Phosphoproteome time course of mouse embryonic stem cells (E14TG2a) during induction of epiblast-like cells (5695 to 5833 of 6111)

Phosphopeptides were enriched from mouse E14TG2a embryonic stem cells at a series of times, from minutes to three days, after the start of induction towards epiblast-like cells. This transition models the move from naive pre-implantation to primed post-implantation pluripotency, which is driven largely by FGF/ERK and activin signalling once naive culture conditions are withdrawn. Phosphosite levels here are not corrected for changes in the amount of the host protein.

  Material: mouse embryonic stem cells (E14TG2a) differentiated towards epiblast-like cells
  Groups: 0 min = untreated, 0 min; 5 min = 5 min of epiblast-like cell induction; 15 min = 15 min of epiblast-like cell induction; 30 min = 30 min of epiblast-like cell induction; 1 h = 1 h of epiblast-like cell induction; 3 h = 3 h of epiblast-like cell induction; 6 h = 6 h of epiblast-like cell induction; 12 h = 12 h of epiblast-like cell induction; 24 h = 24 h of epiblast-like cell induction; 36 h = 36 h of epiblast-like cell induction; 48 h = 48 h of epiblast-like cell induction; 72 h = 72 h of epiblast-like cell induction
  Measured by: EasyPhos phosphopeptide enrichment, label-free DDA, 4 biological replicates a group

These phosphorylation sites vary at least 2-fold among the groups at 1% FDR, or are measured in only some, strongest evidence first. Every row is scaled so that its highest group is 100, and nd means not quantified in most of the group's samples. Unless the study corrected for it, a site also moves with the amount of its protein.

gene,site,accession,description,0 min,5 min,15 min,30 min,1 h,3 h,6 h,12 h,24 h,36 h,48 h,72 h
Gm21992,S202,F7BGR7,RNA-binding protein 4,50,54,52,69,72,48,76,64,55,99,100,64
Nsd1,S2129,O88491,Histone-lysine N-methyltransferase,56,53,60,44,56,46,45,56,88,100,97,55
Atad2,S894,Q8CDM1,ATPase family AAA domain-containing protein 2,nd,93,72,86,86,81,72,100,63,53,48,41
Epha1,S911,Q60750,Ephrin type-A receptor 1,nd,nd,nd,nd,nd,nd,nd,nd,nd,27,42,100
Prpf40a,T886,Q9R1C7,Pre-mRNA-processing factor 40 homolog A,nd,nd,nd,nd,nd,81,49,100,nd,nd,nd,nd
Exo1,S737,Q9QZ11,Exonuclease 1,nd,75,nd,49,nd,nd,45,54,43,100,94,62
Zdhhc5,S296 and/or S299,Q8VDZ4,Palmitoyltransferase ZDHHC5,61,nd,nd,nd,nd,36,60,100,61,29,49,48
Emg1,S2,O35130,Ribosomal RNA small subunit methyltransferase NEP1,92,77,93,43,nd,69,73,56,48,51,87,100
Htatsf1,S724,Q8BGC0,17S U2 SnRNP complex component HTATSF1,96,90,98,99,100,99,77,56,65,43,66,57
Tpr,S61,F6ZDS4,Nucleoprotein TPR,48,76,100,44,42,56,74,45,55,60,59,46
Tjp1,S912,P39447,Tight junction protein ZO-1,100,87,70,63,69,57,46,68,98,95,91,73
Rnf126,S5,Q91YL2,E3 ubiquitin-protein ligase RNF126,54,74,84,76,100,73,56,48,58,77,86,81
Serinc1,S364,Q9QZI8,Serine incorporator 1,61,75,52,50,42,94,100,80,71,70,74,90
Dennd2b,S76,Q924W7,DENN domain-containing protein 2B,100,46,44,nd,nd,nd,nd,nd,nd,nd,nd,nd
Kmt2b,T601,O08550,Histone-lysine N-methyltransferase 2B,28,100,77,64,48,nd,nd,nd,nd,nd,nd,nd
Hnrnpk,T120,P61979,Heterogeneous nuclear ribonucleoprotein K,nd,nd,59,100,91,89,47,nd,nd,nd,nd,47
Haus6,S550,Q6NV99,"HAUS augmin-like complex, subunit 6",100,78,60,42,54,62,92,49,53,82,54,53
Frmd4b,S695,Q920B0,FERM domain-containing protein 4B,74,100,98,70,52,73,nd,nd,nd,nd,nd,nd
Rapgef2,S935,Q8CHG7,Rap guanine nucleotide exchange factor 2,72,46,49,62,46,49,73,100,100,74,48,53
Caskin2,S710,Q8VHK1,Caskin-2,100,nd,nd,39,nd,34,36,50,48,nd,nd,nd
Ccdc57,S517,Q6PHN1,Coiled-coil domain-containing protein 57,90,93,80,56,57,65,nd,nd,43,48,nd,100
Fam98c,S129,E9PYD1,"Family with sequence similarity 98, member C",99,100,93,88,82,89,77,70,71,45,70,96
Pfkp,S10,Q9WUA3,"ATP-dependent 6-phosphofructokinase, platelet type",65,78,31,69,54,51,100,92,nd,72,14,nd
Camsap2,S439,Q8C1B1,Calmodulin-regulated spectrin-associated protein 2,82,71,73,84,62,60,56,55,46,54,77,100
Ndrg2,S353,Q9QYG0,Protein NDRG2,nd,65,nd,72,99,nd,60,31,nd,nd,nd,100
Ptpn13,S490 and/or S493,Q64512,Tyrosine-protein phosphatase non-receptor type 13,nd,nd,nd,nd,nd,nd,nd,nd,nd,46,100,98
Ofd1,S664,Q80Z25,Centriole and centriolar satellite protein OFD1,50,57,52,53,60,65,76,96,100,68,64,88
Ociad1,S193,Q9CRD0,OCIA domain-containing protein 1,nd,nd,nd,nd,nd,67,nd,69,100,56,53,45
Map1a,S1580,Q9QYR6,Microtubule-associated protein 1A,33,46,36,nd,nd,nd,nd,nd,41,nd,100,57
Gtf3c4,S607,Q8BMQ2,General transcription factor 3C polypeptide 4,100,78,62,73,nd,51,47,49,nd,42,61,55
Igf2bp3,S184,Q9CPN8,Insulin-like growth factor 2 mRNA-binding protein 3,63,77,81,62,66,94,100,82,42,49,44,48
Ppp1r12c,S454,Q3UMT1,Protein phosphatase 1 regulatory subunit 12C,86,100,76,56,53,54,63,54,52,43,53,55
Tcof1,S83,O08784,Treacle protein,44,57,54,76,70,81,88,100,79,95,73,43
Znf462,S1736,B1AWL2,Zinc finger protein 462,nd,nd,nd,nd,nd,nd,nd,48,88,58,89,100
Dlg5,S875,E9Q9R9,Disks large homolog 5,100,23,nd,nd,nd,26,40,47,24,22,24,nd
Tmpo,S660,Q61033,"Lamina-associated polypeptide 2, isoforms alpha/zeta",51,36,36,nd,30,39,nd,50,42,51,69,100
Mcm2,S40,P97310,DNA replication licensing factor MCM2,42,69,58,93,87,71,62,66,80,100,94,69
Kif13b,S1432,E9Q4K7,Kinesin-like protein,40,37,55,nd,22,65,62,40,100,42,nd,24
Tsc1,S1035,Q9EP53,Hamartin,nd,49,67,45,100,29,nd,nd,15,nd,nd,nd
Rad21,S134,Q61550,Double-strand-break repair protein rad21 homolog,nd,nd,nd,nd,nd,nd,100,43,45,nd,nd,nd
Axin2,S571,O88566,Axin-2,100,66,75,42,56,nd,nd,nd,nd,nd,nd,nd
Sec16a,S1032,E9QAT4,Protein transport protein Sec16A,72,46,44,58,50,83,83,100,83,63,53,60
Cep350,S1812,E9Q309,Centrosome-associated protein 350,100,66,74,56,60,56,61,44,nd,nd,nd,48
Immt,S128,Q8CAQ8,MICOS complex subunit Mic60,100,92,81,63,60,80,64,77,51,42,58,72
Prr12,S909,E9PYL2,Proline-rich protein 12,47,86,87,88,96,77,67,91,87,100,77,59
Gatad2b,S136,Q8VHR5,Transcriptional repressor p66-beta,100,59,62,62,65,67,56,53,53,53,51,42
Spp1,S231,P10923,Osteopontin,65,nd,nd,nd,nd,27,100,90,97,23,nd,nd
Bora,S258,Q8BS90,Protein aurora borealis,40,42,46,21,71,41,30,100,80,47,27,nd
Pex14,S274,Q9R0A0,Peroxisomal membrane protein PEX14,nd,nd,nd,nd,nd,100,67,76,nd,56,27,55
Crmp1,S518,P97427,Dihydropyrimidinase-related protein 1,nd,nd,nd,nd,nd,nd,nd,nd,48,39,43,100
Khsrp,S182,Q3U0V1,Far upstream element-binding protein 2,91,100,85,91,90,80,78,83,49,58,56,68
Scaf11,S402,E9PZM7,SR-related CTD-associated factor 11,100,53,42,54,51,57,69,87,69,57,80,80
Iws1,S307,Q8C1D8,Protein IWS1 homolog,69,84,71,44,54,99,77,96,74,100,72,97
Nup153,T695,E9Q3G8,Nuclear pore complex protein Nup153,47,54,42,47,56,70,80,69,69,100,68,47
Sp100,T313,O35892,Nuclear autoantigen Sp-100,nd,nd,55,17,42,100,16,17,nd,nd,nd,nd
Arhgap39,S597,P59281,Rho GTPase-activating protein 39,51,48,nd,77,57,56,58,82,98,100,85,87
Fam135b,S37 and/or S38,Q9DAI6,Protein FAM135B,nd,nd,nd,44,nd,28,33,43,45,41,100,64
Dock7,S900,Q8R1A4,Dedicator of cytokinesis protein 7,79,56,42,86,70,65,77,87,73,50,57,100
Custos,S139,Q3UY34,Protein CUSTOS,35,nd,29,23,31,nd,nd,nd,21,nd,100,93
Mllt10,S691,O54826,Protein AF-10,85,86,87,87,100,85,73,78,59,50,61,58
Smarca4,S699,Q3TKT4,SWI/SNF-related matrix-associated actin-dependent regulator of chromatin subfamily A member 4,45,73,75,90,68,73,73,60,50,46,64,100
Cep192,S622 and/or S624,E9Q4Y4,Centrosomal protein 192,76,81,70,45,57,79,95,70,94,100,nd,68
Capza1,S9,P47753,F-actin-capping protein subunit alpha-1,87,100,79,81,84,85,70,56,53,46,70,99
Atxn2,S400,O70305,Ataxin-2,100,74,65,69,70,47,48,65,49,45,76,60
Nasp,S319,Q99MD9,Nuclear autoantigenic sperm protein,60,56,47,55,52,46,49,47,46,54,86,100
Pbrm1,T28,Q8BSQ9,Protein polybromo-1,32,nd,25,nd,51,100,nd,43,57,74,62,52
Nsd1,S2007,O88491,Histone-lysine N-methyltransferase,nd,53,81,nd,35,nd,47,40,73,100,78,nd
Sgta,S309,Q8BJU0,Small glutamine-rich tetratricopeptide repeat-containing protein alpha,nd,27,33,57,83,69,67,15,42,41,94,100
Mia3,S1770,Q8BI84,Transport and Golgi organization protein 1 homolog,nd,nd,27,95,90,95,nd,100,84,26,40,61
Prkaa1,S523,Q5EG47,5'-AMP-activated protein kinase catalytic subunit alpha-1,nd,nd,88,nd,73,nd,nd,100,nd,nd,50,nd
Ppp1r12c,T560,Q3UMT1,Protein phosphatase 1 regulatory subunit 12C,79,100,68,59,45,51,nd,nd,nd,nd,nd,nd
Srbd1,S139,Q497V5,S1 RNA-binding domain-containing protein 1,100,64,72,81,59,nd,53,47,62,49,82,82
Rfx7,T1122,F8VPJ6,DNA-binding protein RFX7,46,67,68,77,71,76,69,93,93,100,76,46
Rbmxl2,S313,Q9DAE2,,64,76,80,73,80,87,90,100,84,70,82,44
Znf608,T480,Q56A10,Zinc finger protein 608,nd,nd,nd,nd,nd,nd,nd,nd,nd,nd,40,100
Rgs12,S850,Q8CGE9,Regulator of G-protein signaling 12,36,36,28,nd,nd,nd,nd,29,77,80,100,84
Kmt2c,S3521,Q8BRH4,Histone-lysine N-methyltransferase,70,38,48,100,66,59,55,56,49,25,nd,nd
Map7d1,S315,A2AJI0,MAP7 domain-containing protein 1,nd,43,nd,nd,nd,nd,nd,77,nd,80,66,100
Tet2,S76,Q4JK59,Methylcytosine dioxygenase TET2,28,22,50,34,27,100,51,38,37,29,nd,nd
Srgap1,S985,Q91Z69,SLIT-ROBO Rho GTPase-activating protein 1,100,21,28,13,nd,30,33,22,nd,nd,nd,nd
Tcf7l1,S77,Q9Z1J1,Transcription factor 7-like 1,55,49,59,82,100,52,59,69,77,54,72,99
Rock2,S1134,P70336,Rho-associated protein kinase 2,50,nd,78,71,59,66,65,37,58,100,81,89
Tmem51,S122,Q99LG1,Transmembrane protein 51,50,16,33,26,100,72,52,33,nd,nd,nd,nd
Cdc6,S125 and/or S129,O89033,Cell division control protein 6 homolog,nd,nd,43,43,44,nd,nd,70,100,96,50,nd
Mllt3,S484,A2AM29,Protein AF-9,100,65,75,86,92,69,81,80,57,53,46,45
Dlg5,S1254,E9Q9R9,Disks large homolog 5,100,59,53,57,41,72,81,84,41,41,nd,nd
Xpc,S93,P51612,DNA repair protein complementing XP-C cells homolog,100,79,98,78,71,75,69,73,50,48,44,85
Rpusd2,T490,Q149F1,Pseudouridylate synthase RPUSD2,100,68,54,62,47,57,79,57,83,75,74,61
Mdm1,S686,Q9D067,Nuclear protein MDM1,65,91,75,77,88,100,78,78,62,44,54,66
Evi5,S689,P97366,Ecotropic viral integration site 5 protein,61,100,80,70,71,52,48,52,55,50,86,90
Ticrr,S1823,Q8BQ33,Treslin,nd,72,100,46,nd,nd,nd,nd,nd,nd,nd,nd
Pkp4,S391 and/or S394,Q68FH0,Plakophilin-4,47,59,52,52,49,80,92,99,73,57,54,100
Kif1c,S1089,O35071,Kinesin-like protein KIF1C,45,96,97,nd,48,nd,52,65,67,100,69,44
Rrn3,S37,B2RS91,RNA polymerase I-specific transcription initiation factor RRN3,nd,nd,nd,nd,nd,nd,nd,nd,44,100,61,nd
Ncor1,S1997,Q60974,Nuclear receptor corepressor 1,71,68,64,78,70,92,100,95,85,80,62,44
Anks1a,S663,P59672,Ankyrin repeat and SAM domain-containing protein 1A,89,60,48,62,70,87,86,100,72,66,66,73
Tpr,S601,F6ZDS4,Nucleoprotein TPR,72,47,36,nd,71,100,57,38,nd,nd,29,nd
Ptpn14,S591,Q62130,Tyrosine-protein phosphatase non-receptor type 14,nd,nd,nd,nd,nd,nd,nd,nd,nd,45,44,100
Phax,T344,Q9JJT9,Phosphorylated adapter RNA export protein,100,73,43,nd,50,nd,45,35,45,50,78,98
Wrnip1,S77,Q91XU0,ATPase WRNIP1,39,nd,nd,93,81,nd,nd,nd,45,73,71,100
Mis18bp1,S191,Q80WQ8,Mis18-binding protein 1,90,100,80,97,84,55,79,48,71,82,58,59
Szt2,S1641,A2A9C3,KICSTOR complex protein SZT2,nd,70,58,43,41,38,40,59,55,100,59,nd
Sh3bp1,T592,P55194,SH3 domain-binding protein 1,70,44,52,27,19,18,43,33,100,nd,nd,15
Ybx1,S163,P62960,Y-box-binding protein 1,45,67,63,64,72,71,67,78,76,100,90,87
Zfml,S1400,E9QML5,Zinc finger protein 638,80,55,51,50,48,48,70,82,87,100,91,64
Huwe1,S3374,Q7TMY8,E3 ubiquitin-protein ligase HUWE1,81,78,72,47,44,49,57,68,94,83,100,91
Smg8,S668,Q8VE18,Nonsense-mediated mRNA decay factor SMG8,61,53,52,59,47,66,nd,64,76,63,85,100
Khdc4,S569,Q3TCX3,KH homology domain-containing protein 4,nd,nd,nd,80,75,92,66,42,60,72,100,99
Knop1,S261,Q9Z2Q2,Lysine-rich nucleolar protein 1,100,63,46,nd,49,59,56,47,75,76,80,67
Ccdc88c,S1817,Q6VGS5,Protein Daple,56,37,nd,39,29,100,nd,44,nd,24,18,61
Akap12,S554,Q9WTQ5,A-kinase anchor protein 12,70,67,57,81,61,46,60,81,73,72,91,100
Mtcl1,S84,Q3UHU5,Microtubule cross-linking factor 1,90,97,100,52,53,49,57,61,82,72,87,72
Afdn,S1182,Q9QZQ1,Afadin,49,57,53,59,64,59,53,55,51,54,78,100
Pard3,S1217,Q99NH2,Partitioning defective 3 homolog,74,56,nd,54,54,48,67,69,62,84,73,100
Tjp2,S902,Q9Z0U1,Tight junction protein 2,45,45,46,55,54,74,79,93,100,87,68,50
Bptf,S1253,A2A654,Bromodomain PHD finger transcription factor,64,64,40,39,32,nd,35,nd,nd,71,100,63
Mme,S4,Q61391,Neprilysin,100,48,26,29,34,62,48,nd,44,29,nd,nd
Srrm2,S1473,Q8BTI8,Serine/arginine repetitive matrix protein 2,nd,20,22,32,nd,66,19,100,62,53,19,16
Nsun2,S723,Q1HFZ0,RNA cytosine C(5)-methyltransferase NSUN2,79,76,53,77,59,61,60,44,47,52,90,100
Brd7,S482 and/or S483,O88665,Bromodomain-containing protein 7,nd,nd,nd,nd,nd,nd,nd,nd,nd,nd,47,100
Melk,S452,Q61846,Maternal embryonic leucine zipper kinase,53,91,100,72,83,65,47,49,85,85,66,79
Eif1ad,S136,Q3THJ3,Probable RNA-binding protein EIF1AD,78,nd,nd,nd,nd,49,55,82,90,98,100,80
Map4,T658,P27546,Microtubule-associated protein 4,100,76,79,82,95,99,91,78,91,53,52,46
Cbx5,S97,Q61686,Chromobox protein homolog 5,71,84,91,100,94,60,58,48,52,61,70,54
Tab3,S387,Q571K4,TGF-beta-activated kinase 1 and MAP3K7-binding protein 3,54,43,100,37,84,81,nd,nd,nd,22,nd,nd
Ssrp1,S671,Q08943,FACT complex subunit SSRP1,27,nd,nd,nd,nd,nd,nd,nd,27,nd,100,72
Topors,S82,Q80Z37,E3 ubiquitin-protein ligase Topors,59,47,nd,46,nd,58,59,84,74,100,nd,nd
Epb41l2,S116,O70318,Band 4.1-like protein 2,92,91,100,84,76,76,56,65,49,54,49,50
L3mbtl2,S67,P59178,Lethal(3)malignant brain tumor-like protein 2,46,71,62,92,76,59,48,57,90,100,46,48
Sfr1,S115,Q8BP27,Swi5-dependent recombination DNA repair protein 1 homolog,51,48,73,67,79,83,74,80,100,96,66,55
Prdm2,S792,A2A7B5,PR domain zinc finger protein 2,88,100,96,79,83,61,69,68,71,52,45,61
Ddx3x,S90,Q62167,ATP-dependent RNA helicase DDX3X,100,38,nd,24,25,nd,nd,nd,nd,nd,nd,nd
Atxn2l,S27,Q7TQH0,Ataxin-2-like protein,78,24,42,nd,58,74,52,80,49,37,100,94
U2surp,S974,Q6NV83,U2 snRNP-associated SURP motif-containing protein,42,15,44,nd,nd,nd,73,nd,nd,nd,nd,100
Lmo7,S197,E9PYF4,LIM domain only 7,nd,nd,nd,nd,nd,nd,36,100,40,nd,nd,nd
Reps1,S162,O54916,RalBP1-associated Eps domain-containing protein 1,nd,40,41,100,82,81,73,84,68,53,57,59
Epha1,S907,Q60750,Ephrin type-A receptor 1,nd,nd,nd,nd,nd,nd,nd,nd,nd,30,43,100
Znf467,S348,Q8JZL0,Zinc finger protein 467,nd,nd,nd,nd,nd,nd,nd,nd,23,27,100,25
Hdgf,S199,P51859,Hepatoma-derived growth factor,47,nd,64,96,nd,99,nd,nd,46,47,nd,100